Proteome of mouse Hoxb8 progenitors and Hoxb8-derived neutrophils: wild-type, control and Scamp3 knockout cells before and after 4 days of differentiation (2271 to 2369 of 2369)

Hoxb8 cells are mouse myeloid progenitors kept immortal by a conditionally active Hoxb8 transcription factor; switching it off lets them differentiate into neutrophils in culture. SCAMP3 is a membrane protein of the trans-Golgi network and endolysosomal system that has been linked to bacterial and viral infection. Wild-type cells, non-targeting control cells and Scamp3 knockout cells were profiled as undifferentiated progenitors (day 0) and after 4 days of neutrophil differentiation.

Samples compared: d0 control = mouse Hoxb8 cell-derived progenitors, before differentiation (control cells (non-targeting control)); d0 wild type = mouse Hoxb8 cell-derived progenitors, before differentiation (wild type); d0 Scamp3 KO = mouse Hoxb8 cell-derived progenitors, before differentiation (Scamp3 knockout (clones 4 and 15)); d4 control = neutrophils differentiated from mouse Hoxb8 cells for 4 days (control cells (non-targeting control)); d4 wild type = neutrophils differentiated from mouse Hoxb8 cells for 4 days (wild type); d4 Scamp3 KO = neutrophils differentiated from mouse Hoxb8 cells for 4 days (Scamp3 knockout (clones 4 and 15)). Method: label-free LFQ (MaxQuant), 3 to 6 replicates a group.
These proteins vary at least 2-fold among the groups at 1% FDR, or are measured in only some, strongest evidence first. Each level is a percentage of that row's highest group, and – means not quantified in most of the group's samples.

Gene	Protein id	Name	d0 control	d0 wild type	d0 Scamp3 KO	d4 control	d4 wild type	d4 Scamp3 KO
Pwp1	Q99LL5	Periodic tryptophan protein 1 homolog	100	84	86	64	74	49
Lamtor5	Q9D1L9	Ragulator complex protein LAMTOR5	50	49	54	81	100	66
Mrps27	Q8BK72	Small ribosomal subunit protein mS27	100	90	88	59	46	66
Smdt1	Q9DB10	Essential MCU regulator, mitochondrial	–	–	–	100	–	50
Cnnm4	Q69ZF7	Metal transporter CNNM4	74	48	70	100	–	–
Pcbd2	Q9CZL5	Pterin-4-alpha-carbinolamine dehydratase 2	67	–	49	100	89	80
Mrpl33	Q9CQP0	Large ribosomal subunit protein bL33m	100	77	59	–	55	50
Agfg1	Q8K2K6	Arf-GAP domain and FG repeat-containing protein 1	75	48	57	100	83	80
Pelo	Q80X73	Protein pelota homolog	100	51	48	52	–	–
Nubp2	Q9R061	Cytosolic Fe-S cluster assembly factor NUBP2	100	79	79	74	50	77
Q3TQI7	Q3TQI7	Splicing factor C9orf78 homolog	92	72	100	58	65	49
Vti1a	O89116	Vesicle transport through interaction with t-SNAREs homolog 1A	63	–	50	–	100	–
Cox7c	P17665	Cytochrome c oxidase subunit 7C, mitochondrial	63	49	52	65	–	100
Rex1bd	Q9CYZ6	Required for excision 1-B domain-containing protein	56	65	100	–	–	48
Ndufa10	Q99LC3	NADH dehydrogenase [ubiquinone] 1 alpha subcomplex subunit 10, mitochondrial	93	75	100	75	47	84
Tmem176b	Q9R1Q6	Transmembrane protein 176B	100	92	38	–	–	–
Adam8	Q05910	Disintegrin and metalloproteinase domain-containing protein 8	–	–	–	100	78	76
Faf2	Q3TDN2	FAS-associated factor 2	67	49	62	87	65	100
Cd200r1	Q9ES57	Cell surface glycoprotein CD200 receptor 1	–	–	–	73	67	100
Becn1	O88597	Beclin-1	53	54	50	70	70	100
Erg28	Q9ERY9	Ergosterol biosynthetic protein 28 homolog	–	53	–	73	–	100
Itgb2l	Q3UV74	Integrin beta-2-like protein	–	–	–	100	79	73
Slc39a10	Q6P5F6	Zinc transporter ZIP10	100	66	58	–	–	–
Trem3	Q9JKE1	Triggering receptor expressed on myeloid cells 3	–	–	–	100	63	71
Spout1	Q3UHX9	28S rRNA (uridine-N(3))-methyltransferase	89	67	100	–	–	–
Dennd5a	Q6PAL8	DENN domain-containing protein 5A	–	–	–	100	48	71
Sacs	Q9JLC8	Sacsin	–	–	–	100	82	53
Szt2	A2A9C3	KICSTOR complex protein SZT2	–	–	–	100	71	50
Ppp1r14c	Q8R4S0	Protein phosphatase 1 regulatory subunit 14C	100	70	52	–	–	–
Csta2	Q9D8D6	2010005H15Rik protein	–	–	–	99	100	79
Rrs1	Q9CYH6	Ribosome biogenesis regulatory protein homolog	100	73	92	–	–	–
Wbp2	P97765	WW domain-binding protein 2	58	100	90	–	–	–
Tor4a	Q8BH02	Torsin-4A	–	–	–	72	77	100
Shank3	Q4ACU6	SH3 and multiple ankyrin repeat domains protein 3	49	100	49	57	–	47
Pilrb2	Q2YFS1	Paired immunoglobulin-like type 2 receptor beta-2	–	–	–	100	89	72
Mtco1	P00397	Cytochrome c oxidase subunit 1	77	57	79	84	–	100
Cd300lf	Q6SJQ7	CMRF35-like molecule 1	–	–	–	100	59	76
Scamp3	O35609	Secretory carrier-associated membrane protein 3	97	100	–	81	61	–
Ier3ip1	Q9CR20	Immediate early response 3-interacting protein 1	68	–	–	98	–	100
Tlr13	Q6R5N8	Toll-like receptor 13	–	–	–	76	65	100
Nifk	Q91VE6	MKI67 FHA domain-interacting nucleolar phosphoprotein	100	64	72	–	–	–
Ankrd22	Q9D3J5	Ankyrin repeat domain-containing protein 22	–	–	–	80	100	98
Gtf2h4	O70422	General transcription factor IIH subunit 4	100	80	100	62	–	68
C5ar1	P30993	C5a anaphylatoxin chemotactic receptor 1	–	–	–	100	93	67
Mrgpra2b	Q91WW4	Mas-related G-protein coupled receptor member A2B	–	–	–	94	100	62
Gpr84	Q8CIM5	G-protein coupled receptor 84	–	–	46	100	90	80
Ppp1r14b	Q62084	Protein phosphatase 1 regulatory subunit 14B	100	82	98	–	–	–
Fpr2	O88536	Formyl peptide receptor 2	–	–	–	100	67	76
Pdgfrb	P05622	Platelet-derived growth factor receptor beta	64	100	74	–	–	–
Utp3	Q9JI13	Something about silencing protein 10	76	70	100	–	–	–
Mettl9	Q9EPL4	Protein-L-histidine N-pros-methyltransferase	–	–	–	72	100	72
Gpt2	Q8BGT5	Alanine aminotransferase 2	–	100	63	–	–	–
Rdh12	Q8BYK4	Retinol dehydrogenase 12	–	–	–	100	70	90
Ccdc126	Q8BIS8	Coiled-coil domain-containing protein 126	–	–	–	80	100	93
Cstdc6	L7N257	Cystatin domain containing 6	–	–	–	71	100	85
Nip7	Q9CXK8	60S ribosome subunit biogenesis protein NIP7 homolog	82	100	98	–	–	–
Inpp4a	Q9EPW0	Inositol polyphosphate-4-phosphatase type I A	–	–	–	89	100	90
Bbc3	Q99ML1	Bcl-2-binding component 3	60	100	63	–	–	–
Fgr	P14234	Tyrosine-protein kinase Fgr	–	–	–	95	75	100
Cask	O70589	Peripheral plasma membrane protein CASK	–	–	100	–	–	70
Calcoco1	Q8CGU1	Calcium-binding and coiled-coil domain-containing protein 1	78	74	100	–	–	–
Polr2i	P60898	DNA-directed RNA polymerase II subunit RPB9	100	71	75	–	–	–
Cxcr2	P35343	C-X-C chemokine receptor type 2	–	–	–	100	81	77
Vamp5	Q9Z2P8	Vesicle-associated membrane protein 5	100	94	87	–	–	71
Osbpl1a	Q91XL9	Oxysterol-binding protein-related protein 1	100	75	95	–	–	–
Zmym2	Q9CU65	Zinc finger MYM-type protein 2	100	97	88	–	–	–
Rad17	Q6NXW6	Cell cycle checkpoint protein RAD17	–	–	–	85	–	100
Il36g	Q8R460	Interleukin-36 gamma	–	–	–	80	100	78
Tmcc1	Q69ZZ6	Transmembrane and coiled-coil domains protein 1	–	–	–	89	84	100
Glmp	Q9JHJ3	Glycosylated lysosomal membrane protein	–	–	82	100	–	86
Pirb	P97484	Paired immunoglobulin-like receptor B	–	–	–	100	79	91
Fau	P62862	Ubiquitin-like FUBI-ribosomal protein eS30 fusion protein	100	80	83	–	–	–
Lrrc25	Q8K1T1	Leucine-rich repeat-containing protein 25	–	–	–	95	100	87
Kif1b	Q60575	Kinesin-like protein KIF1B	–	–	–	–	100	88
Ppp1r3d	A2AJW4	Protein phosphatase 1 regulatory subunit	–	–	–	97	100	85
Rasgrp4	Q8BTM9	RAS guanyl-releasing protein 4	–	–	–	–	75	100
Sirpb1c	Q1AN90	Tyrosine-protein phosphatase non-receptor type substrate 1	–	–	–	–	78	100
Polr1e	Q8K202	DNA-directed RNA polymerase I subunit RPA49	100	81	86	–	–	–
Ltb4r	O88855	Leukotriene B4 receptor 1	–	–	–	95	94	100
Mgst1	Q91VS7	Microsomal glutathione S-transferase 1	–	–	–	100	85	80
Bcl10	Q9Z0H7	B-cell lymphoma/leukemia 10	–	–	–	100	97	89
Vps13d	B1ART2	Vacuolar protein sorting 13D	–	–	–	81	–	100
Lilrb4a	Q64281	Leukocyte immunoglobulin-like receptor subfamily B member 4A	–	–	–	85	84	100
Grm1	P97772	Metabotropic glutamate receptor 1	–	–	–	83	–	100
Dbn1	Q9QXS6	Drebrin	100	96	84	–	–	–
Gcsh	Q91WK5	Glycine cleavage system H protein, mitochondrial	100	84	89	–	–	–
Smad5/Smad1	P97454	Mothers against decapentaplegic homolog 5	84	90	100	–	–	–
Paat	Q9D2Q3	ATPase PAAT	88	96	100	–	–	–
Pilra	Q2YFS3	Paired immunoglobulin-like type 2 receptor alpha	–	–	–	–	100	86
Ybx3	Q9JKB3	Y-box-binding protein 3	98	89	100	–	–	–
Mogat2	Q80W94	2-acylglycerol O-acyltransferase 2	–	–	–	87	90	100
Prorp	Q8JZY4	Mitochondrial ribonuclease P catalytic subunit	90	100	100	–	–	–
Ccr1	P51675	C-C chemokine receptor type 1	–	–	–	96	92	100
Rflnb	Q5SVD0	Refilin-B	–	–	–	95	100	92
Fpr1	P33766	fMet-Leu-Phe receptor	–	–	–	100	92	94
Acot13	Q9CQR4	Acyl-coenzyme A thioesterase 13	–	–	–	–	94	100
Cdca2	Q14B71	Cell division cycle-associated protein 2	94	100	98	–	–	–
Klra17	Q9JMA4	Killer cell lectin-like receptor, subfamily A, member 17	–	–	–	97	100	98
Dph6	Q9CQ28	Diphthine--ammonia ligase	99	100	99	–	–	–